## Proteome of human subcutaneous stromal vascular fraction cells differentiated with rosiglitazone, DINCH or MINCH [1-133 of 1064]

Stromal vascular fraction cells, which contain adipocyte precursors, were isolated from subcutaneous fat of adult donors of both sexes and grown to confluence. The cells were then differentiated for 12 days, with the first three days of induction carried out under one of several conditions: solvent alone, the PPARγ agonist rosiglitazone as a positive differentiation control, or the plasticizer DINCH or its primary monoester metabolite MINCH at 10 nM or 10 µM. DINCH replaces legacy phthalates in plastics, and MINCH has been proposed to promote fat-cell formation through PPARγ.

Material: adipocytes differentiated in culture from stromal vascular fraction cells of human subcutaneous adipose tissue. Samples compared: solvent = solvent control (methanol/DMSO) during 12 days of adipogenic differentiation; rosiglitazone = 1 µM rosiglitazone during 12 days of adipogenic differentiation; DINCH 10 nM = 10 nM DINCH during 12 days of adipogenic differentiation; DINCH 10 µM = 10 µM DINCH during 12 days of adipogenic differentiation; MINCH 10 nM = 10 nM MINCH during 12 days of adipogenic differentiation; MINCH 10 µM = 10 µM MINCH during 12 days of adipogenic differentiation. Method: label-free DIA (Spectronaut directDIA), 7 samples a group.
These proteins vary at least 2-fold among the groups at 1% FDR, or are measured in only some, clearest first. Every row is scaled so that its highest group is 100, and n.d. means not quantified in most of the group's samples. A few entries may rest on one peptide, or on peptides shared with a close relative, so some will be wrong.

ACSF2 (Medium-chain acyl-CoA ligase ACSF2, mitochondrial) [Q96CM8]: solvent = <1, rosiglitazone = 100, DINCH 10 nM = 4, DINCH 10 µM = 3, MINCH 10 nM = 4, MINCH 10 µM = 10
ACSL1 (Long-chain-fatty-acid--CoA ligase 1) [P33121]: solvent = 1, rosiglitazone = 100, DINCH 10 nM = 6, DINCH 10 µM = 6, MINCH 10 nM = 7, MINCH 10 µM = 15
ASB6 (Ankyrin repeat and SOCS box protein 6) [Q9NWX5]: solvent = 1, rosiglitazone = 100, DINCH 10 nM = 7, DINCH 10 µM = 6, MINCH 10 nM = 7, MINCH 10 µM = 17
FABP4 (Fatty acid-binding protein, adipocyte) [P15090]: solvent = 2, rosiglitazone = 100, DINCH 10 nM = 4, DINCH 10 µM = 3, MINCH 10 nM = 4, MINCH 10 µM = 9
PLIN4 (Perilipin-4) [Q96Q06]: solvent = 1, rosiglitazone = 100, DINCH 10 nM = 3, DINCH 10 µM = 3, MINCH 10 nM = 4, MINCH 10 µM = 10
GPD1 (Glycerol-3-phosphate dehydrogenase [NAD(+)], cytoplasmic) [P21695]: solvent = 1, rosiglitazone = 100, DINCH 10 nM = 3, DINCH 10 µM = 3, MINCH 10 nM = 3, MINCH 10 µM = 9
ACSL5 (Long-chain-fatty-acid--CoA ligase 5) [Q9ULC5]: solvent = 3, rosiglitazone = 100, DINCH 10 nM = 7, DINCH 10 µM = 7, MINCH 10 nM = 8, MINCH 10 µM = 16
PRXL2A (Peroxiredoxin-like 2A) [Q9BRX8]: solvent = 2, rosiglitazone = 100, DINCH 10 nM = 5, DINCH 10 µM = 5, MINCH 10 nM = 5, MINCH 10 µM = 12
ACSS2 (Acetyl-coenzyme A synthetase, cytoplasmic) [Q9NR19]: solvent = 3, rosiglitazone = 100, DINCH 10 nM = 6, DINCH 10 µM = 6, MINCH 10 nM = 7, MINCH 10 µM = 16
ACADS (Short-chain specific acyl-CoA dehydrogenase, mitochondrial) [P16219]: solvent = 3, rosiglitazone = 100, DINCH 10 nM = 7, DINCH 10 µM = 7, MINCH 10 nM = 7, MINCH 10 µM = 14
FASN (Fatty acid synthase) [P49327]: solvent = 2, rosiglitazone = 100, DINCH 10 nM = 7, DINCH 10 µM = 6, MINCH 10 nM = 7, MINCH 10 µM = 18
MAOA (Amine oxidase [flavin-containing] A) [P21397]: solvent = 4, rosiglitazone = 100, DINCH 10 nM = 37, DINCH 10 µM = 34, MINCH 10 nM = 37, MINCH 10 µM = 48
PC (Pyruvate carboxylase, mitochondrial) [P11498]: solvent = 3, rosiglitazone = 100, DINCH 10 nM = 10, DINCH 10 µM = 9, MINCH 10 nM = 11, MINCH 10 µM = 19
HADH (Hydroxyacyl-coenzyme A dehydrogenase, mitochondrial) [Q16836]: solvent = 3, rosiglitazone = 100, DINCH 10 nM = 6, DINCH 10 µM = 6, MINCH 10 nM = 7, MINCH 10 µM = 13
SHMT1 (Serine hydroxymethyltransferase, cytosolic) [P34896]: solvent = 2, rosiglitazone = 100, DINCH 10 nM = 7, DINCH 10 µM = 6, MINCH 10 nM = 7, MINCH 10 µM = 15
AKR1C2 (Aldo-keto reductase family 1 member C2) [P52895]: solvent = 3, rosiglitazone = 100, DINCH 10 nM = 13, DINCH 10 µM = 12, MINCH 10 nM = 13, MINCH 10 µM = 28
FABP3 (Fatty acid-binding protein, heart) [P05413]: solvent = 5, rosiglitazone = 100, DINCH 10 nM = 4, DINCH 10 µM = 4, MINCH 10 nM = 5, MINCH 10 µM = 9
ACAA2 (3-ketoacyl-CoA thiolase, mitochondrial) [P42765]: solvent = 5, rosiglitazone = 100, DINCH 10 nM = 7, DINCH 10 µM = 6, MINCH 10 nM = 7, MINCH 10 µM = 11
ACOT1 (Acyl-coenzyme A thioesterase 1) [Q86TX2]: solvent = 6, rosiglitazone = 100, DINCH 10 nM = 12, DINCH 10 µM = 11, MINCH 10 nM = 12, MINCH 10 µM = 21
RETSAT (All-trans-retinol 13,14-reductase) [Q6NUM9]: solvent = 4, rosiglitazone = 100, DINCH 10 nM = 8, DINCH 10 µM = 8, MINCH 10 nM = 9, MINCH 10 µM = 17
ACACB (Acetyl-CoA carboxylase 2) [O00763]: solvent = 3, rosiglitazone = 100, DINCH 10 nM = 5, DINCH 10 µM = 4, MINCH 10 nM = 6, MINCH 10 µM = 12
ME1 (NADP-dependent malic enzyme) [P48163]: solvent = 6, rosiglitazone = 100, DINCH 10 nM = 8, DINCH 10 µM = 8, MINCH 10 nM = 8, MINCH 10 µM = 15
CKMT2 (Creatine kinase S-type, mitochondrial) [P17540]: solvent = 3, rosiglitazone = 100, DINCH 10 nM = 8, DINCH 10 µM = 7, MINCH 10 nM = 7, MINCH 10 µM = 14
HSDL2 (Hydroxysteroid dehydrogenase-like protein 2) [Q6YN16]: solvent = 6, rosiglitazone = 100, DINCH 10 nM = 11, DINCH 10 µM = 10, MINCH 10 nM = 11, MINCH 10 µM = 17
PNPLA2 (Patatin-like phospholipase domain-containing protein 2) [Q96AD5]: solvent = 6, rosiglitazone = 100, DINCH 10 nM = 12, DINCH 10 µM = 12, MINCH 10 nM = 13, MINCH 10 µM = 22
DHCR24 (Delta(24)-sterol reductase) [Q15392]: solvent = 7, rosiglitazone = 100, DINCH 10 nM = 16, DINCH 10 µM = 14, MINCH 10 nM = 16, MINCH 10 µM = 23
C19orf12 (Protein C19orf12) [Q9NSK7]: solvent = 7, rosiglitazone = 100, DINCH 10 nM = 8, DINCH 10 µM = 8, MINCH 10 nM = 8, MINCH 10 µM = 11
TST (Thiosulfate sulfurtransferase) [Q16762]: solvent = 5, rosiglitazone = 100, DINCH 10 nM = 10, DINCH 10 µM = 10, MINCH 10 nM = 11, MINCH 10 µM = 16
GLUL (Glutamine synthetase) [P15104]: solvent = 4, rosiglitazone = 100, DINCH 10 nM = 29, DINCH 10 µM = 28, MINCH 10 nM = 26, MINCH 10 µM = 42
ACY1 (Aminoacylase-1) [Q03154]: solvent = 8, rosiglitazone = 100, DINCH 10 nM = 11, DINCH 10 µM = 11, MINCH 10 nM = 12, MINCH 10 µM = 18
ETFDH (Electron transfer flavoprotein-ubiquinone oxidoreductase, mitochondrial) [Q16134]: solvent = 5, rosiglitazone = 100, DINCH 10 nM = 8, DINCH 10 µM = 8, MINCH 10 nM = 9, MINCH 10 µM = 15
AOC3 (Amine oxidase [copper-containing] 3) [Q16853]: solvent = 5, rosiglitazone = 100, DINCH 10 nM = 9, DINCH 10 µM = 9, MINCH 10 nM = 9, MINCH 10 µM = 17
TMT1A (Thiol S-methyltransferase TMT1A) [Q9H8H3]: solvent = 5, rosiglitazone = 100, DINCH 10 nM = 25, DINCH 10 µM = 23, MINCH 10 nM = 22, MINCH 10 µM = 36
CD36 (Platelet glycoprotein 4) [P16671]: solvent = 8, rosiglitazone = 100, DINCH 10 nM = 9, DINCH 10 µM = 9, MINCH 10 nM = 10, MINCH 10 µM = 15
AOC2 (Amine oxidase [copper-containing] 2) [O75106]: solvent = 5, rosiglitazone = 100, DINCH 10 nM = 12, DINCH 10 µM = 13, MINCH 10 nM = 12, MINCH 10 µM = 23
MVD (Diphosphomevalonate decarboxylase) [P53602]: solvent = 7, rosiglitazone = 100, DINCH 10 nM = 9, DINCH 10 µM = 9, MINCH 10 nM = 10, MINCH 10 µM = 15
SLC25A1 (Tricarboxylate transport protein, mitochondrial) [P53007]: solvent = 8, rosiglitazone = 100, DINCH 10 nM = 12, DINCH 10 µM = 13, MINCH 10 nM = 13, MINCH 10 µM = 19
ECHDC1 (Ethylmalonyl-CoA decarboxylase) [Q9NTX5]: solvent = 4, rosiglitazone = 100, DINCH 10 nM = 7, DINCH 10 µM = 7, MINCH 10 nM = 8, MINCH 10 µM = 14
EBP (3-beta-hydroxysteroid-Delta(8),Delta(7)-isomerase) [Q15125]: solvent = 4, rosiglitazone = 100, DINCH 10 nM = 11, DINCH 10 µM = 9, MINCH 10 nM = 10, MINCH 10 µM = 17
ACADM (Medium-chain specific acyl-CoA dehydrogenase, mitochondrial) [P11310]: solvent = 6, rosiglitazone = 100, DINCH 10 nM = 10, DINCH 10 µM = 9, MINCH 10 nM = 10, MINCH 10 µM = 15
SORT1 (Sortilin) [Q99523]: solvent = 8, rosiglitazone = 100, DINCH 10 nM = 29, DINCH 10 µM = 30, MINCH 10 nM = 30, MINCH 10 µM = 37
MTARC2 (Mitochondrial amidoxime reducing component 2) [Q969Z3]: solvent = 7, rosiglitazone = 100, DINCH 10 nM = 11, DINCH 10 µM = 10, MINCH 10 nM = 12, MINCH 10 µM = 16
HK2 (Hexokinase-2) [P52789]: solvent = 5, rosiglitazone = 100, DINCH 10 nM = 13, DINCH 10 µM = 13, MINCH 10 nM = 13, MINCH 10 µM = 23
MPC2 (Mitochondrial pyruvate carrier 2) [O95563]: solvent = 7, rosiglitazone = 100, DINCH 10 nM = 13, DINCH 10 µM = 12, MINCH 10 nM = 12, MINCH 10 µM = 22
LPCAT3 (Lysophospholipid acyltransferase 5) [Q6P1A2]: solvent = 7, rosiglitazone = 100, DINCH 10 nM = 9, DINCH 10 µM = 10, MINCH 10 nM = 10, MINCH 10 µM = 16
DLAT (Dihydrolipoyllysine-residue acetyltransferase component of pyruvate dehydrogenase complex, mitochondrial) [P10515]: solvent = 6, rosiglitazone = 100, DINCH 10 nM = 12, DINCH 10 µM = 12, MINCH 10 nM = 12, MINCH 10 µM = 21
ECHS1 (Enoyl-CoA hydratase, mitochondrial) [P30084]: solvent = 7, rosiglitazone = 100, DINCH 10 nM = 12, DINCH 10 µM = 12, MINCH 10 nM = 12, MINCH 10 µM = 18
DECR1 (2,4-dienoyl-CoA reductase [(3E)-enoyl-CoA-producing], mitochondrial) [Q16698]: solvent = 5, rosiglitazone = 100, DINCH 10 nM = 10, DINCH 10 µM = 9, MINCH 10 nM = 11, MINCH 10 µM = 18
STBD1 (Starch-binding domain-containing protein 1) [O95210]: solvent = 7, rosiglitazone = 100, DINCH 10 nM = 9, DINCH 10 µM = 10, MINCH 10 nM = 10, MINCH 10 µM = 12
SLC25A20 (Mitochondrial carnitine/acylcarnitine carrier protein) [O43772]: solvent = 6, rosiglitazone = 100, DINCH 10 nM = 10, DINCH 10 µM = 10, MINCH 10 nM = 10, MINCH 10 µM = 17
CS (Citrate synthase, mitochondrial) [O75390]: solvent = 7, rosiglitazone = 100, DINCH 10 nM = 12, DINCH 10 µM = 13, MINCH 10 nM = 13, MINCH 10 µM = 21
ITIH5 (Inter-alpha-trypsin inhibitor heavy chain H5) [Q86UX2]: solvent = 8, rosiglitazone = 100, DINCH 10 nM = 10, DINCH 10 µM = 9, MINCH 10 nM = 11, MINCH 10 µM = 18
GPAM (Glycerol-3-phosphate acyltransferase 1, mitochondrial) [Q9HCL2]: solvent = 3, rosiglitazone = 100, DINCH 10 nM = 9, DINCH 10 µM = 8, MINCH 10 nM = 9, MINCH 10 µM = 21
DHCR7 (7-dehydrocholesterol reductase) [Q9UBM7]: solvent = 8, rosiglitazone = 100, DINCH 10 nM = 10, DINCH 10 µM = 10, MINCH 10 nM = 10, MINCH 10 µM = 15
DCXR (L-xylulose reductase) [Q7Z4W1]: solvent = 9, rosiglitazone = 100, DINCH 10 nM = 18, DINCH 10 µM = 20, MINCH 10 nM = 19, MINCH 10 µM = 28
AKR1C1 (Aldo-keto reductase family 1 member C1) [Q04828]: solvent = 8, rosiglitazone = 100, DINCH 10 nM = 20, DINCH 10 µM = 19, MINCH 10 nM = 20, MINCH 10 µM = 34
GPD1L (Glycerol-3-phosphate dehydrogenase 1-like protein) [Q8N335]: solvent = 8, rosiglitazone = 100, DINCH 10 nM = 19, DINCH 10 µM = 19, MINCH 10 nM = 19, MINCH 10 µM = 27
SLC27A3 (Long-chain fatty acid transport protein 3) [Q5K4L6]: solvent = 11, rosiglitazone = 100, DINCH 10 nM = 15, DINCH 10 µM = 15, MINCH 10 nM = 15, MINCH 10 µM = 18
PDK1 ([Pyruvate dehydrogenase (acetyl-transferring)] kinase isozyme 1, mitochondrial) [Q15118]: solvent = 6, rosiglitazone = 100, DINCH 10 nM = 9, DINCH 10 µM = 9, MINCH 10 nM = 11, MINCH 10 µM = 18
ECH1 (Delta(3,5)-Delta(2,4)-dienoyl-CoA isomerase, mitochondrial) [Q13011]: solvent = 9, rosiglitazone = 100, DINCH 10 nM = 12, DINCH 10 µM = 12, MINCH 10 nM = 12, MINCH 10 µM = 21
HADHA (Trifunctional enzyme subunit alpha, mitochondrial) [P40939]: solvent = 11, rosiglitazone = 100, DINCH 10 nM = 15, DINCH 10 µM = 15, MINCH 10 nM = 15, MINCH 10 µM = 20
ACLY (ATP-citrate synthase) [P53396]: solvent = 8, rosiglitazone = 100, DINCH 10 nM = 9, DINCH 10 µM = 9, MINCH 10 nM = 9, MINCH 10 µM = 13
CPM (Carboxypeptidase M) [P14384]: solvent = 11, rosiglitazone = 97, DINCH 10 nM = 96, DINCH 10 µM = 96, MINCH 10 nM = 97, MINCH 10 µM = 100
FABP5 (Fatty acid-binding protein 5) [Q01469]: solvent = 7, rosiglitazone = 100, DINCH 10 nM = 11, DINCH 10 µM = 9, MINCH 10 nM = 10, MINCH 10 µM = 18
VKORC1L1 (Vitamin K epoxide reductase complex subunit 1-like protein 1) [Q8N0U8]: solvent = 9, rosiglitazone = 100, DINCH 10 nM = 13, DINCH 10 µM = 13, MINCH 10 nM = 13, MINCH 10 µM = 20
ALDH4A1 (Delta-1-pyrroline-5-carboxylate dehydrogenase, mitochondrial) [P30038]: solvent = 11, rosiglitazone = 100, DINCH 10 nM = 17, DINCH 10 µM = 18, MINCH 10 nM = 17, MINCH 10 µM = 23
NSDHL (Sterol-4-alpha-carboxylate 3-dehydrogenase, decarboxylating) [Q15738]: solvent = 11, rosiglitazone = 100, DINCH 10 nM = 13, DINCH 10 µM = 13, MINCH 10 nM = 15, MINCH 10 µM = 18
LACTB2 (Endoribonuclease LACTB2) [Q53H82]: solvent = 9, rosiglitazone = 100, DINCH 10 nM = 14, DINCH 10 µM = 15, MINCH 10 nM = 15, MINCH 10 µM = 19
PECR (Peroxisomal trans-2-enoyl-CoA reductase) [Q9BY49]: solvent = 7, rosiglitazone = 100, DINCH 10 nM = 11, DINCH 10 µM = 10, MINCH 10 nM = 10, MINCH 10 µM = 13
ACAT2 (Acetyl-CoA acetyltransferase, cytosolic) [Q9BWD1]: solvent = 12, rosiglitazone = 100, DINCH 10 nM = 15, DINCH 10 µM = 16, MINCH 10 nM = 16, MINCH 10 µM = 22
POSTN (Periostin) [Q15063]: solvent = 100, rosiglitazone = 9, DINCH 10 nM = 21, DINCH 10 µM = 25, MINCH 10 nM = 23, MINCH 10 µM = 18
STEAP4 (Metalloreductase STEAP4) [Q687X5]: solvent = 8, rosiglitazone = 51, DINCH 10 nM = 100, DINCH 10 µM = 83, MINCH 10 nM = 93, MINCH 10 µM = 99
THEM6 (Protein THEM6) [Q8WUY1]: solvent = 10, rosiglitazone = 100, DINCH 10 nM = 17, DINCH 10 µM = 16, MINCH 10 nM = 18, MINCH 10 µM = 26
CAT (Catalase) [P04040]: solvent = 12, rosiglitazone = 100, DINCH 10 nM = 19, DINCH 10 µM = 18, MINCH 10 nM = 20, MINCH 10 µM = 28
ACACA (Acetyl-CoA carboxylase 1) [Q13085]: solvent = 6, rosiglitazone = 100, DINCH 10 nM = 12, DINCH 10 µM = 12, MINCH 10 nM = 14, MINCH 10 µM = 26
ACADVL (Very long-chain specific acyl-CoA dehydrogenase, mitochondrial) [P49748]: solvent = 11, rosiglitazone = 100, DINCH 10 nM = 15, DINCH 10 µM = 14, MINCH 10 nM = 16, MINCH 10 µM = 23
MCCC1 (Methylcrotonoyl-CoA carboxylase subunit alpha, mitochondrial) [Q96RQ3]: solvent = 7, rosiglitazone = 100, DINCH 10 nM = 14, DINCH 10 µM = 13, MINCH 10 nM = 13, MINCH 10 µM = 23
PRKAR2B (cAMP-dependent protein kinase type II-beta regulatory subunit) [P31323]: solvent = 6, rosiglitazone = 100, DINCH 10 nM = 12, DINCH 10 µM = 12, MINCH 10 nM = 13, MINCH 10 µM = 23
ACAD8 (Isobutyryl-CoA dehydrogenase, mitochondrial) [Q9UKU7]: solvent = 9, rosiglitazone = 100, DINCH 10 nM = 11, DINCH 10 µM = 12, MINCH 10 nM = 12, MINCH 10 µM = 16
TMEM135 (Transmembrane protein 135) [Q86UB9]: solvent = 9, rosiglitazone = 100, DINCH 10 nM = 15, DINCH 10 µM = 13, MINCH 10 nM = 15, MINCH 10 µM = 24
HADHB (Trifunctional enzyme subunit beta, mitochondrial) [P55084]: solvent = 12, rosiglitazone = 100, DINCH 10 nM = 15, DINCH 10 µM = 15, MINCH 10 nM = 16, MINCH 10 µM = 23
BPHL (Serine hydrolase BPHL) [Q86WA6]: solvent = 9, rosiglitazone = 100, DINCH 10 nM = 15, DINCH 10 µM = 15, MINCH 10 nM = 16, MINCH 10 µM = 22
FKBP5 (Peptidyl-prolyl cis-trans isomerase FKBP5) [Q13451]: solvent = 13, rosiglitazone = 100, DINCH 10 nM = 56, DINCH 10 µM = 57, MINCH 10 nM = 57, MINCH 10 µM = 63
ETFB (Electron transfer flavoprotein subunit beta) [P38117]: solvent = 11, rosiglitazone = 100, DINCH 10 nM = 16, DINCH 10 µM = 16, MINCH 10 nM = 16, MINCH 10 µM = 22
ACO2 (Aconitate hydratase, mitochondrial) [Q99798]: solvent = 9, rosiglitazone = 100, DINCH 10 nM = 15, DINCH 10 µM = 16, MINCH 10 nM = 16, MINCH 10 µM = 25
LETM1 (Mitochondrial proton/calcium exchanger protein) [O95202]: solvent = 11, rosiglitazone = 100, DINCH 10 nM = 14, DINCH 10 µM = 15, MINCH 10 nM = 15, MINCH 10 µM = 18
ISOC1 (Isochorismatase domain-containing protein 1) [Q96CN7]: solvent = 14, rosiglitazone = 100, DINCH 10 nM = 17, DINCH 10 µM = 19, MINCH 10 nM = 18, MINCH 10 µM = 26
NAPRT (Nicotinate phosphoribosyltransferase) [Q6XQN6]: solvent = 14, rosiglitazone = 100, DINCH 10 nM = 18, DINCH 10 µM = 17, MINCH 10 nM = 19, MINCH 10 µM = 21
LETMD1 (LETM1 domain-containing protein 1) [Q6P1Q0]: solvent = 9, rosiglitazone = 100, DINCH 10 nM = 17, DINCH 10 µM = 19, MINCH 10 nM = 17, MINCH 10 µM = 26
ETFA (Electron transfer flavoprotein subunit alpha, mitochondrial) [P13804]: solvent = 12, rosiglitazone = 100, DINCH 10 nM = 17, DINCH 10 µM = 17, MINCH 10 nM = 18, MINCH 10 µM = 22
MTFP1 (Mitochondrial fission process protein 1) [Q9UDX5]: solvent = 9, rosiglitazone = 100, DINCH 10 nM = 21, DINCH 10 µM = 20, MINCH 10 nM = 18, MINCH 10 µM = 27
LSS (Lanosterol synthase) [P48449]: solvent = 14, rosiglitazone = 100, DINCH 10 nM = 20, DINCH 10 µM = 20, MINCH 10 nM = 20, MINCH 10 µM = 26
HIBCH (3-hydroxyisobutyryl-CoA hydrolase, mitochondrial) [Q6NVY1]: solvent = 13, rosiglitazone = 100, DINCH 10 nM = 17, DINCH 10 µM = 16, MINCH 10 nM = 16, MINCH 10 µM = 24
SDHC (Succinate dehydrogenase cytochrome b560 subunit, mitochondrial) [Q99643]: solvent = 9, rosiglitazone = 100, DINCH 10 nM = 22, DINCH 10 µM = 22, MINCH 10 nM = 19, MINCH 10 µM = 25
ELOVL5 (Very long chain fatty acid elongase 5) [Q9NYP7]: solvent = 7, rosiglitazone = 100, DINCH 10 nM = 18, DINCH 10 µM = 19, MINCH 10 nM = 18, MINCH 10 µM = 24
BCKDHB (2-oxoisovalerate dehydrogenase subunit beta, mitochondrial) [P21953]: solvent = 9, rosiglitazone = 100, DINCH 10 nM = 16, DINCH 10 µM = 16, MINCH 10 nM = 16, MINCH 10 µM = 21
MAOB (Amine oxidase [flavin-containing] B) [P27338]: solvent = 10, rosiglitazone = 100, DINCH 10 nM = 32, DINCH 10 µM = 29, MINCH 10 nM = 32, MINCH 10 µM = 44
AGPAT2 (1-acyl-sn-glycerol-3-phosphate acyltransferase beta) [O15120]: solvent = 6, rosiglitazone = 100, DINCH 10 nM = 9, DINCH 10 µM = 9, MINCH 10 nM = 8, MINCH 10 µM = 13
GPT2 (Alanine aminotransferase 2) [Q8TD30]: solvent = 10, rosiglitazone = 100, DINCH 10 nM = 12, DINCH 10 µM = 11, MINCH 10 nM = 11, MINCH 10 µM = 19
TECR (Very-long-chain enoyl-CoA reductase) [Q9NZ01]: solvent = 13, rosiglitazone = 100, DINCH 10 nM = 15, DINCH 10 µM = 14, MINCH 10 nM = 16, MINCH 10 µM = 21
PDE1B (Dual specificity calcium/calmodulin-dependent 3',5'-cyclic nucleotide phosphodiesterase 1B) [Q01064]: solvent = 10, rosiglitazone = 100, DINCH 10 nM = 8, DINCH 10 µM = 8, MINCH 10 nM = 10, MINCH 10 µM = 15
ACO1 (Cytoplasmic aconitate hydratase) [P21399]: solvent = 13, rosiglitazone = 100, DINCH 10 nM = 17, DINCH 10 µM = 17, MINCH 10 nM = 18, MINCH 10 µM = 23
PDHA1 (Pyruvate dehydrogenase E1 component subunit alpha, somatic form, mitochondrial) [P08559]: solvent = 13, rosiglitazone = 100, DINCH 10 nM = 16, DINCH 10 µM = 17, MINCH 10 nM = 18, MINCH 10 µM = 25
SUOX (Sulfite oxidase, mitochondrial) [P51687]: solvent = 7, rosiglitazone = 100, DINCH 10 nM = 12, DINCH 10 µM = 12, MINCH 10 nM = 14, MINCH 10 µM = 17
BCKDHA (2-oxoisovalerate dehydrogenase subunit alpha, mitochondrial) [P12694]: solvent = 10, rosiglitazone = 100, DINCH 10 nM = 17, DINCH 10 µM = 15, MINCH 10 nM = 20, MINCH 10 µM = 23
POR (NADPH--cytochrome P450 reductase) [P16435]: solvent = 15, rosiglitazone = 100, DINCH 10 nM = 21, DINCH 10 µM = 21, MINCH 10 nM = 21, MINCH 10 µM = 29
HSD17B4 (Peroxisomal multifunctional enzyme type 2) [P51659]: solvent = 12, rosiglitazone = 100, DINCH 10 nM = 20, DINCH 10 µM = 19, MINCH 10 nM = 19, MINCH 10 µM = 30
GCDH (Glutaryl-CoA dehydrogenase, mitochondrial) [Q92947]: solvent = 12, rosiglitazone = 100, DINCH 10 nM = 17, DINCH 10 µM = 18, MINCH 10 nM = 18, MINCH 10 µM = 30
PDHX (Pyruvate dehydrogenase protein X component, mitochondrial) [O00330]: solvent = 12, rosiglitazone = 100, DINCH 10 nM = 18, DINCH 10 µM = 18, MINCH 10 nM = 19, MINCH 10 µM = 25
FADS1 (Acyl-CoA (8-3)-desaturase) [O60427]: solvent = 8, rosiglitazone = 100, DINCH 10 nM = 21, DINCH 10 µM = 15, MINCH 10 nM = 17, MINCH 10 µM = 25
CKB (Creatine kinase B-type) [P12277]: solvent = 12, rosiglitazone = 100, DINCH 10 nM = 21, DINCH 10 µM = 22, MINCH 10 nM = 23, MINCH 10 µM = 28
ALDH3A2 (Aldehyde dehydrogenase family 3 member A2) [P51648]: solvent = 14, rosiglitazone = 100, DINCH 10 nM = 22, DINCH 10 µM = 20, MINCH 10 nM = 22, MINCH 10 µM = 28
ALDH9A1 (4-trimethylaminobutyraldehyde dehydrogenase) [P49189]: solvent = 16, rosiglitazone = 100, DINCH 10 nM = 19, DINCH 10 µM = 19, MINCH 10 nM = 20, MINCH 10 µM = 27
KRT18 (Keratin, type I cytoskeletal 18) [P05783]: solvent = 100, rosiglitazone = 7, DINCH 10 nM = 14, DINCH 10 µM = 14, MINCH 10 nM = 13, MINCH 10 µM = 14
ACSL4 (Long-chain-fatty-acid--CoA ligase 4) [O60488]: solvent = 13, rosiglitazone = 100, DINCH 10 nM = 13, DINCH 10 µM = 14, MINCH 10 nM = 14, MINCH 10 µM = 19
APOE (Apolipoprotein E) [P02649]: solvent = 15, rosiglitazone = 100, DINCH 10 nM = 27, DINCH 10 µM = 29, MINCH 10 nM = 29, MINCH 10 µM = 38
PPIF (Peptidyl-prolyl cis-trans isomerase F, mitochondrial) [P30405]: solvent = 10, rosiglitazone = 100, DINCH 10 nM = 19, DINCH 10 µM = 18, MINCH 10 nM = 19, MINCH 10 µM = 28
IVD (Isovaleryl-CoA dehydrogenase, mitochondrial) [P26440]: solvent = 14, rosiglitazone = 100, DINCH 10 nM = 20, DINCH 10 µM = 20, MINCH 10 nM = 20, MINCH 10 µM = 32
SLC25A22 (Mitochondrial glutamate carrier 1) [Q9H936]: solvent = 12, rosiglitazone = 100, DINCH 10 nM = 19, DINCH 10 µM = 19, MINCH 10 nM = 19, MINCH 10 µM = 27
PCCB (Propionyl-CoA carboxylase beta chain, mitochondrial) [P05166]: solvent = 12, rosiglitazone = 100, DINCH 10 nM = 18, DINCH 10 µM = 17, MINCH 10 nM = 20, MINCH 10 µM = 24
HSD17B12 (Very-long-chain 3-oxoacyl-CoA reductase) [Q53GQ0]: solvent = 15, rosiglitazone = 100, DINCH 10 nM = 21, DINCH 10 µM = 21, MINCH 10 nM = 22, MINCH 10 µM = 26
PCCA (Propionyl-CoA carboxylase alpha chain, mitochondrial) [P05165]: solvent = 13, rosiglitazone = 100, DINCH 10 nM = 21, DINCH 10 µM = 20, MINCH 10 nM = 21, MINCH 10 µM = 28
PDHB (Pyruvate dehydrogenase E1 component subunit beta, mitochondrial) [P11177]: solvent = 14, rosiglitazone = 100, DINCH 10 nM = 18, DINCH 10 µM = 18, MINCH 10 nM = 18, MINCH 10 µM = 24
SELENBP1 (Methanethiol oxidase) [Q13228]: solvent = 15, rosiglitazone = 100, DINCH 10 nM = 28, DINCH 10 µM = 28, MINCH 10 nM = 30, MINCH 10 µM = 42
MMAB (Corrinoid adenosyltransferase MMAB) [Q96EY8]: solvent = 12, rosiglitazone = 100, DINCH 10 nM = 15, DINCH 10 µM = 17, MINCH 10 nM = 16, MINCH 10 µM = 21
AKR1C3 (Aldo-keto reductase family 1 member C3) [P42330]: solvent = 12, rosiglitazone = 100, DINCH 10 nM = 25, DINCH 10 µM = 21, MINCH 10 nM = 26, MINCH 10 µM = 33
FDPS (Farnesyl pyrophosphate synthase) [P14324]: solvent = 14, rosiglitazone = 100, DINCH 10 nM = 20, DINCH 10 µM = 21, MINCH 10 nM = 20, MINCH 10 µM = 28
HMGCS1 (Hydroxymethylglutaryl-CoA synthase, cytoplasmic) [Q01581]: solvent = 17, rosiglitazone = 100, DINCH 10 nM = 19, DINCH 10 µM = 18, MINCH 10 nM = 21, MINCH 10 µM = 24
MGST1 (Microsomal glutathione S-transferase 1) [P10620]: solvent = 13, rosiglitazone = 100, DINCH 10 nM = 29, DINCH 10 µM = 26, MINCH 10 nM = 29, MINCH 10 µM = 41
PTK7 (Inactive tyrosine-protein kinase 7) [Q13308]: solvent = 100, rosiglitazone = 16, DINCH 10 nM = 44, DINCH 10 µM = 44, MINCH 10 nM = 46, MINCH 10 µM = 39
SLC16A7 (Monocarboxylate transporter 2) [O60669]: solvent = 8, rosiglitazone = 100, DINCH 10 nM = 14, DINCH 10 µM = 14, MINCH 10 nM = 15, MINCH 10 µM = 20
MCCC2 (Methylcrotonoyl-CoA carboxylase beta chain, mitochondrial) [Q9HCC0]: solvent = 13, rosiglitazone = 100, DINCH 10 nM = 20, DINCH 10 µM = 17, MINCH 10 nM = 19, MINCH 10 µM = 28
PRDX2 (Peroxiredoxin-2) [P32119]: solvent = 20, rosiglitazone = 100, DINCH 10 nM = 24, DINCH 10 µM = 25, MINCH 10 nM = 26, MINCH 10 µM = 31

Proteins highest with rosiglitazone are mostly proteins of lipid storage and fatty-acid handling, including FABP4, PLIN4, GPD1, FASN, ACACB, PNPLA2 and ACSL1, along with mitochondrial β-oxidation enzymes such as ACADS, HADH and ACAA2, consistent with adipocyte differentiation. For many of these, 10 µM MINCH gives a modestly higher level than solvent or DINCH, though far below rosiglitazone. The starting population is a mixed primary culture from donors who differ in sex, body-fat depot and BMI, so not every cell becomes an adipocyte.